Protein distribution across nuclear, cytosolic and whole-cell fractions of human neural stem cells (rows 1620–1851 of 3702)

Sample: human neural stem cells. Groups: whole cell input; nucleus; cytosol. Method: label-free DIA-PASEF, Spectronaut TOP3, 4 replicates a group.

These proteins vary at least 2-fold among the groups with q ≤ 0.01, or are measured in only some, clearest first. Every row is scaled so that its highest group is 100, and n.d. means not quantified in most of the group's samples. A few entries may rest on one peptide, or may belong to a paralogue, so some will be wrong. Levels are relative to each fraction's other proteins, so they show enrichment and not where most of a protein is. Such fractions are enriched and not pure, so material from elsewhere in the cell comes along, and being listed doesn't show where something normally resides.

CDCA2 [Q69YH5]; whole cell input = 33, nucleus = 100, cytosol = 21
NUDCD2 [Q8WVJ2]; whole cell input = 83, nucleus = 25, cytosol = 100
TLE1 [Q04724]; whole cell input = 100, nucleus = 28, cytosol = 98
CNOT10 [Q9H9A5]; whole cell input = 86, nucleus = 36, cytosol = 100
GGA1 [Q9UJY5]; whole cell input = 97, nucleus = 28, cytosol = 100
IPO7 [O95373]; whole cell input = 90, nucleus = 31, cytosol = 100
SORBS1 [Q9BX66]; whole cell input = 43, nucleus = 100, cytosol = 30
EEA1 [Q15075]; whole cell input = 81, nucleus = 30, cytosol = 100
PPM1A [P35813]; whole cell input = 91, nucleus = 27, cytosol = 100
PRMT5 [O14744]; whole cell input = 85, nucleus = 29, cytosol = 100
NUDT11 [Q96G61]; whole cell input = 92, nucleus = 26, cytosol = 100
LYPLA2 [O95372]; whole cell input = 69, nucleus = 27, cytosol = 100
PGM1 [P36871]; whole cell input = 86, nucleus = 23, cytosol = 100
LXN [Q9BS40]; whole cell input = 73, nucleus = 25, cytosol = 100
AKAP13 [Q12802]; whole cell input = 81, nucleus = 34, cytosol = 100
PSMG3 [Q9BT73]; whole cell input = 84, nucleus = 29, cytosol = 100
RILPL1 [Q5EBL4]; whole cell input = 84, nucleus = 27, cytosol = 100
ZNF839 [A8K0R7]; whole cell input = 34, nucleus = 100, cytosol = 28
ZNF319 [Q9P2F9]; whole cell input = 56, nucleus = 100, cytosol = 17
AAMP [Q13685]; whole cell input = 77, nucleus = 27, cytosol = 100
EIF3D [O15371]; whole cell input = 86, nucleus = 31, cytosol = 100
UBL7 [Q96S82]; whole cell input = 92, nucleus = 29, cytosol = 100
USP13 [Q92995]; whole cell input = 84, nucleus = 33, cytosol = 100
ELP1 [O95163]; whole cell input = 88, nucleus = 28, cytosol = 100
TOPBP1 [Q92547]; whole cell input = 36, nucleus = 100, cytosol = 32
UTP14A [Q9BVJ6]; whole cell input = 28, nucleus = 100, cytosol = 25
EIF2B4 [Q9UI10]; whole cell input = 84, nucleus = 34, cytosol = 100
TARS3 [A2RTX5]; whole cell input = 91, nucleus = 33, cytosol = 100
IDI1 [Q13907]; whole cell input = 88, nucleus = 25, cytosol = 100
KLF12 [Q9Y4X4]; whole cell input = 32, nucleus = 100, cytosol = 19
PMPCB [O75439]; whole cell input = 93, nucleus = 29, cytosol = 100
EIF4E [P06730]; whole cell input = 86, nucleus = 35, cytosol = 100
RPF2 [Q9H7B2]; whole cell input = 31, nucleus = 100, cytosol = 26
ACADSB [P45954]; whole cell input = 75, nucleus = 26, cytosol = 100
SPOP [O43791]; whole cell input = 90, nucleus = 29, cytosol = 100
LIG4 [P49917]; whole cell input = 33, nucleus = 100, cytosol = 33
PARP2 [Q9UGN5]; whole cell input = 22, nucleus = 100, cytosol = 24
NT5C [Q8TCD5]; whole cell input = 77, nucleus = 23, cytosol = 100
RPAP1 [Q9BWH6]; whole cell input = 69, nucleus = 28, cytosol = 100
TRIM13 [O60858]; whole cell input = 58, nucleus = 100, cytosol = 33
RPS2 [P15880]; whole cell input = 95, nucleus = 38, cytosol = 100
MCM7 [P33993]; whole cell input = 90, nucleus = 31, cytosol = 100
MSI2 [Q96DH6]; whole cell input = 43, nucleus = 100, cytosol = 29
RNH1 [P13489]; whole cell input = 93, nucleus = 28, cytosol = 100
DIABLO [Q9NR28]; whole cell input = 91, nucleus = 27, cytosol = 100
STRADB [Q9C0K7]; whole cell input = 26, nucleus = 100, cytosol = 23
MORF4L2 [Q15014]; whole cell input = 46, nucleus = 100, cytosol = 38
SIPA1L1 [O43166]; whole cell input = 42, nucleus = 100, cytosol = 29
ISOC1 [Q96CN7]; whole cell input = 96, nucleus = 23, cytosol = 100
PPT1 [P50897]; whole cell input = 87, nucleus = 29, cytosol = 100
RBFOX2 [O43251]; whole cell input = 32, nucleus = 100, cytosol = 29
CSTB [P04080]; whole cell input = 66, nucleus = 27, cytosol = 100
VPS28 [Q9UK41]; whole cell input = 83, nucleus = 30, cytosol = 100
AHSA1 [O95433]; whole cell input = 95, nucleus = 24, cytosol = 100
FIG4 [Q92562]; whole cell input = 85, nucleus = 33, cytosol = 100
CORO2A [Q92828]; whole cell input = 26, nucleus = 100, cytosol = 41
RPL10 [P27635]; whole cell input = 86, nucleus = 39, cytosol = 100
DCTD [P32321]; whole cell input = 82, nucleus = 24, cytosol = 100
FYB1 [O15117]; whole cell input = 55, nucleus = 100, cytosol = 31
PPP5C [P53041]; whole cell input = 88, nucleus = 27, cytosol = 100
PCBP3 [P57721]; whole cell input = 31, nucleus = 100, cytosol = 35
BLM [P54132]; whole cell input = 88, nucleus = 29, cytosol = 100
SH3GLB2 [Q9NR46]; whole cell input = 78, nucleus = 29, cytosol = 100
INO80C [Q6PI98]; whole cell input = 36, nucleus = 100, cytosol = 32
HEATR6 [Q6AI08]; whole cell input = 85, nucleus = 27, cytosol = 100
FLAD1 [Q8NFF5]; whole cell input = 89, nucleus = 30, cytosol = 100
NSUN2 [Q08J23]; whole cell input = 92, nucleus = 34, cytosol = 100
MDH1 [P40925]; whole cell input = 93, nucleus = 24, cytosol = 100
PDXK [O00764]; whole cell input = 86, nucleus = 28, cytosol = 100
NXT2 [Q9NPJ8]; whole cell input = 40, nucleus = 100, cytosol = 30
FBLL1 [A6NHQ2]; whole cell input = 28, nucleus = 100, cytosol = 21
CENPB [P07199]; whole cell input = 41, nucleus = 100, cytosol = 23
TPI1 [P60174]; whole cell input = 97, nucleus = 25, cytosol = 100
MYO18A [Q92614]; whole cell input = 32, nucleus = 100, cytosol = 36
WARS1 [P23381]; whole cell input = 87, nucleus = 30, cytosol = 100
GATM [P50440]; whole cell input = 83, nucleus = 24, cytosol = 100
RBM34 [P42696]; whole cell input = 37, nucleus = 100, cytosol = 33
LYPLAL1 [Q5VWZ2]; whole cell input = 100, nucleus = 33, cytosol = 90
ISOC2 [Q96AB3]; whole cell input = 87, nucleus = 28, cytosol = 100
ALDH6A1 [Q02252]; whole cell input = 84, nucleus = 27, cytosol = 100
RCL1 [Q9Y2P8]; whole cell input = 27, nucleus = 100, cytosol = 29
TGFBRAP1 [Q8WUH2]; whole cell input = 81, nucleus = 27, cytosol = 100
ARIH2 [O95376]; whole cell input = 77, nucleus = 28, cytosol = 100
MAGED1 [Q9Y5V3]; whole cell input = 87, nucleus = 38, cytosol = 100
RIPK1 [Q13546]; whole cell input = 85, nucleus = 32, cytosol = 100
NEIL2 [Q969S2]; whole cell input = 50, nucleus = 100, cytosol = 36
ACAA2 [P42765]; whole cell input = 80, nucleus = 26, cytosol = 100
MAP1S [Q66K74]; whole cell input = 35, nucleus = 100, cytosol = 28
DPYSL3 [Q14195]; whole cell input = 86, nucleus = 27, cytosol = 100
ZNF423 [Q2M1K9]; whole cell input = 32, nucleus = 100, cytosol = 28
CCDC71L [Q8N9Z2]; whole cell input = 34, nucleus = 100, cytosol = 20
RRN3 [Q9NYV6]; whole cell input = 76, nucleus = 22, cytosol = 100
PPP1R7 [Q15435]; whole cell input = 79, nucleus = 25, cytosol = 100
RPUSD2 [Q8IZ73]; whole cell input = 81, nucleus = 30, cytosol = 100
GEMIN8 [Q9NWZ8]; whole cell input = 78, nucleus = 33, cytosol = 100
HEATR4 [Q86WZ0]; whole cell input = 97, nucleus = 100, cytosol = 26
ITPK1 [Q13572]; whole cell input = 92, nucleus = 24, cytosol = 100
GRHPR [Q9UBQ7]; whole cell input = 100, nucleus = 33, cytosol = 93
CBR3 [O75828]; whole cell input = 63, nucleus = 20, cytosol = 100
WDR4 [P57081]; whole cell input = 81, nucleus = 26, cytosol = 100
IAH1 [Q2TAA2]; whole cell input = 72, nucleus = 28, cytosol = 100
PGLS [O95336]; whole cell input = 80, nucleus = 25, cytosol = 100
ZNF629 [Q9UEG4]; whole cell input = 41, nucleus = 100, cytosol = 35
ACY1 [Q03154]; whole cell input = 76, nucleus = 25, cytosol = 100
INTS12 [Q96CB8]; whole cell input = 30, nucleus = 100, cytosol = 23
TTF2 [Q9UNY4]; whole cell input = 42, nucleus = 100, cytosol = 36
ACO2 [Q99798]; whole cell input = 87, nucleus = 27, cytosol = 100
GARS1 [P41250]; whole cell input = 92, nucleus = 27, cytosol = 100
SMNDC1 [O75940]; whole cell input = 43, nucleus = 100, cytosol = 36
HNRNPH2 [P55795]; whole cell input = 39, nucleus = 100, cytosol = 34
DOHH [Q9BU89]; whole cell input = 82, nucleus = 32, cytosol = 100
PPP1R10 [Q96QC0]; whole cell input = 32, nucleus = 100, cytosol = 24
AHDC1 [Q5TGY3]; whole cell input = 34, nucleus = 100, cytosol = 25
ZNF706 [Q9Y5V0]; whole cell input = 38, nucleus = 100, cytosol = 30
PRPF6 [O94906]; whole cell input = 49, nucleus = 100, cytosol = 38
PASK [Q96RG2]; whole cell input = 82, nucleus = 30, cytosol = 100
UAP1 [Q16222]; whole cell input = 89, nucleus = 25, cytosol = 100
DAPK1 [P53355]; whole cell input = 44, nucleus = 100, cytosol = 33
CRBN [Q96SW2]; whole cell input = 85, nucleus = 31, cytosol = 100
LIMD1 [Q9UGP4]; whole cell input = 74, nucleus = 24, cytosol = 100
PFDN6 [O15212]; whole cell input = 82, nucleus = 28, cytosol = 100
CPNE1 [Q99829]; whole cell input = 92, nucleus = 30, cytosol = 100
POGLUT1 [Q8NBL1]; whole cell input = 49, nucleus = 100, cytosol = 36
ATXN7 [O15265]; whole cell input = 38, nucleus = 100, cytosol = 31
COIL [P38432]; whole cell input = 29, nucleus = 100, cytosol = 25
NAPRT [Q6XQN6]; whole cell input = 70, nucleus = 29, cytosol = 100
ECI2 [O75521]; whole cell input = 87, nucleus = 31, cytosol = 100
DRG2 [P55039]; whole cell input = 98, nucleus = 34, cytosol = 100
TIGAR [Q9NQ88]; whole cell input = 74, nucleus = 26, cytosol = 100
WTAP [Q15007]; whole cell input = 25, nucleus = 100, cytosol = 23
TCP1 [P17987]; whole cell input = 98, nucleus = 34, cytosol = 100
TBRG4 [Q969Z0]; whole cell input = 86, nucleus = 34, cytosol = 100
ANKS1A [Q92625]; whole cell input = 73, nucleus = 28, cytosol = 100
CASP2 [P42575]; whole cell input = 79, nucleus = 28, cytosol = 100
COG1 [Q8WTW3]; whole cell input = 83, nucleus = 35, cytosol = 100
NIF3L1 [Q9GZT8]; whole cell input = 83, nucleus = 28, cytosol = 100
AP5Z1 [O43299]; whole cell input = 77, nucleus = 33, cytosol = 100
ACYP1 [P07311]; whole cell input = 85, nucleus = 30, cytosol = 100
CLK3 [P49761]; whole cell input = 45, nucleus = 100, cytosol = 29
AP3S1 [Q92572]; whole cell input = 91, nucleus = 32, cytosol = 100
ADCY10 [Q96PN6]; whole cell input = n.d., nucleus = 22, cytosol = 100
NR2F2 [P24468]; whole cell input = 33, nucleus = 100, cytosol = 18
RRM2B [Q7LG56]; whole cell input = 78, nucleus = 31, cytosol = 100
LRRC4B [Q9NT99]; whole cell input = 59, nucleus = 100, cytosol = 34
ARF4 [P18085]; whole cell input = 87, nucleus = 33, cytosol = 100
OSBPL1A [Q9BXW6]; whole cell input = 93, nucleus = 39, cytosol = 100
ELAC2 [Q9BQ52]; whole cell input = 78, nucleus = 31, cytosol = 100
NPC2 [P61916]; whole cell input = 86, nucleus = 22, cytosol = 100
SPIN2B [Q9BPZ2]; whole cell input = 20, nucleus = 100, cytosol = 25
TBC1D9B [Q66K14]; whole cell input = 81, nucleus = 36, cytosol = 100
SNX4 [O95219]; whole cell input = 90, nucleus = 22, cytosol = 100
ACTN1 [P12814]; whole cell input = 32, nucleus = 100, cytosol = 26
PSMD3 [O43242]; whole cell input = 93, nucleus = 31, cytosol = 100
LAMB1 [P07942]; whole cell input = 40, nucleus = 100, cytosol = 33
SEPTIN8 [Q92599]; whole cell input = 82, nucleus = 30, cytosol = 100
PPP2R3A [Q06190]; whole cell input = 74, nucleus = 30, cytosol = 100
PSRC1 [Q6PGN9]; whole cell input = 40, nucleus = 100, cytosol = 35
PPP1CC [P36873]; whole cell input = 34, nucleus = 100, cytosol = 30
KLC1 [Q07866]; whole cell input = 91, nucleus = 36, cytosol = 100
THOP1 [P52888]; whole cell input = 86, nucleus = 34, cytosol = 100
RCN2 [Q14257]; whole cell input = 100, nucleus = 38, cytosol = 89
GINS2 [Q9Y248]; whole cell input = 82, nucleus = 29, cytosol = 100
AKAP11 [Q9UKA4]; whole cell input = 36, nucleus = 100, cytosol = 28
SPARC [P09486]; whole cell input = 97, nucleus = 32, cytosol = 100
SATB1 [Q01826]; whole cell input = 24, nucleus = 100, cytosol = n.d.
WAPL [Q7Z5K2]; whole cell input = 34, nucleus = 100, cytosol = 24
MIX23 [Q4VC31]; whole cell input = 80, nucleus = 26, cytosol = 100
FOXN3 [O00409]; whole cell input = 37, nucleus = 100, cytosol = 27
AP1G1 [O43747]; whole cell input = 89, nucleus = 37, cytosol = 100
TUBB6 [Q9BUF5]; whole cell input = 71, nucleus = 28, cytosol = 100
FMC1 [Q96HJ9]; whole cell input = 75, nucleus = 28, cytosol = 100
COASY [Q13057]; whole cell input = 82, nucleus = 26, cytosol = 100
CAMKMT [Q7Z624]; whole cell input = 92, nucleus = 29, cytosol = 100
HEATR5B [Q9P2D3]; whole cell input = 92, nucleus = 32, cytosol = 100
HDHD2 [Q9H0R4]; whole cell input = 91, nucleus = 26, cytosol = 100
MON2 [Q7Z3U7]; whole cell input = 77, nucleus = 32, cytosol = 100
USP14 [P54578]; whole cell input = 87, nucleus = 29, cytosol = 100
EHD1 [Q9H4M9]; whole cell input = 95, nucleus = 33, cytosol = 100
ZFP91 [Q96JP5]; whole cell input = 56, nucleus = 100, cytosol = 33
YAP1 [P46937]; whole cell input = 38, nucleus = 100, cytosol = 31
MTHFS [P49914]; whole cell input = 88, nucleus = 29, cytosol = 100
RHEB [Q15382]; whole cell input = 89, nucleus = 32, cytosol = 100
ENO1 [P06733]; whole cell input = 90, nucleus = 27, cytosol = 100
GPATCH11 [Q8N954]; whole cell input = 38, nucleus = 100, cytosol = 35
KIAA1958 [Q8N8K9]; whole cell input = 39, nucleus = 100, cytosol = 35
C1orf21 [Q9H246]; whole cell input = 86, nucleus = 100, cytosol = 19
MAD2L2 [Q9UI95]; whole cell input = 45, nucleus = 100, cytosol = 28
TERF2IP [Q9NYB0]; whole cell input = 56, nucleus = 100, cytosol = 30
ACD [Q96AP0]; whole cell input = 46, nucleus = 100, cytosol = 30
GET3 [O43681]; whole cell input = 89, nucleus = 29, cytosol = 100
LRRC42 [Q9Y546]; whole cell input = 76, nucleus = 30, cytosol = 100
USP28 [Q96RU2]; whole cell input = 84, nucleus = 32, cytosol = 100
CTBP1 [Q13363]; whole cell input = 44, nucleus = 100, cytosol = 29
REV1 [Q9UBZ9]; whole cell input = 23, nucleus = 100, cytosol = 24
PTPA [Q15257]; whole cell input = 87, nucleus = 25, cytosol = 100
TARDBP [Q13148]; whole cell input = 57, nucleus = 100, cytosol = 34
CDC26 [Q8NHZ8]; whole cell input = 33, nucleus = 100, cytosol = 19
SNRNP35 [Q16560]; whole cell input = 30, nucleus = 100, cytosol = 33
HOOK1 [Q9UJC3]; whole cell input = 78, nucleus = 29, cytosol = 100
LGMN [Q99538]; whole cell input = 85, nucleus = 28, cytosol = 100
MAPK8 [P45983]; whole cell input = 81, nucleus = 33, cytosol = 100
BAG6 [P46379]; whole cell input = 97, nucleus = 33, cytosol = 100
FTO [Q9C0B1]; whole cell input = 88, nucleus = 28, cytosol = 100
ATXN3 [P54252]; whole cell input = 89, nucleus = 31, cytosol = 100
MAPK9 [P45984]; whole cell input = 84, nucleus = 29, cytosol = 100
MYPOP [Q86VE0]; whole cell input = 32, nucleus = 100, cytosol = n.d.
MSL3B [P0C860]; whole cell input = 23, nucleus = 100, cytosol = 28
NDRG3 [Q9UGV2]; whole cell input = 95, nucleus = 30, cytosol = 100
BTF3 [P20290]; whole cell input = 100, nucleus = 30, cytosol = 81
ZFX [P17010]; whole cell input = 22, nucleus = 100, cytosol = 19
TAF5 [Q15542]; whole cell input = 42, nucleus = 100, cytosol = 31
HIVEP1 [P15822]; whole cell input = 43, nucleus = 100, cytosol = 31
HNRNPLL [Q8WVV9]; whole cell input = 44, nucleus = 100, cytosol = 37
NIP7 [Q9Y221]; whole cell input = 24, nucleus = 100, cytosol = 25
MOB3A [Q96BX8]; whole cell input = 78, nucleus = 30, cytosol = 100
KYAT1 [Q16773]; whole cell input = 94, nucleus = 28, cytosol = 100
TCP11L1 [Q9NUJ3]; whole cell input = 82, nucleus = 33, cytosol = 100
PARK7 [Q99497]; whole cell input = 83, nucleus = 26, cytosol = 100
SRRT [Q9BXP5]; whole cell input = 48, nucleus = 100, cytosol = 40
TAF8 [Q7Z7C8]; whole cell input = 44, nucleus = 100, cytosol = 37
PLEKHO2 [Q8TD55]; whole cell input = 86, nucleus = 33, cytosol = 100
EIF3A [Q14152]; whole cell input = 79, nucleus = 34, cytosol = 100
ARHGEF39 [Q8N4T4]; whole cell input = 36, nucleus = 100, cytosol = 31
SESTD1 [Q86VW0]; whole cell input = 85, nucleus = 29, cytosol = 100
SPECC1 [Q5M775]; whole cell input = 43, nucleus = 100, cytosol = 32
UBE2K [P61086]; whole cell input = 82, nucleus = 24, cytosol = 100
PSMD9 [O00233]; whole cell input = 77, nucleus = 27, cytosol = 100
ABAT [P80404]; whole cell input = 92, nucleus = 23, cytosol = 100
TBKBP1 [A7MCY6]; whole cell input = 87, nucleus = 27, cytosol = 100
WDR83 [Q9BRX9]; whole cell input = 43, nucleus = 100, cytosol = 37
UPF3B [Q9BZI7]; whole cell input = 44, nucleus = 100, cytosol = 35
HINT2 [Q9BX68]; whole cell input = 78, nucleus = 24, cytosol = 100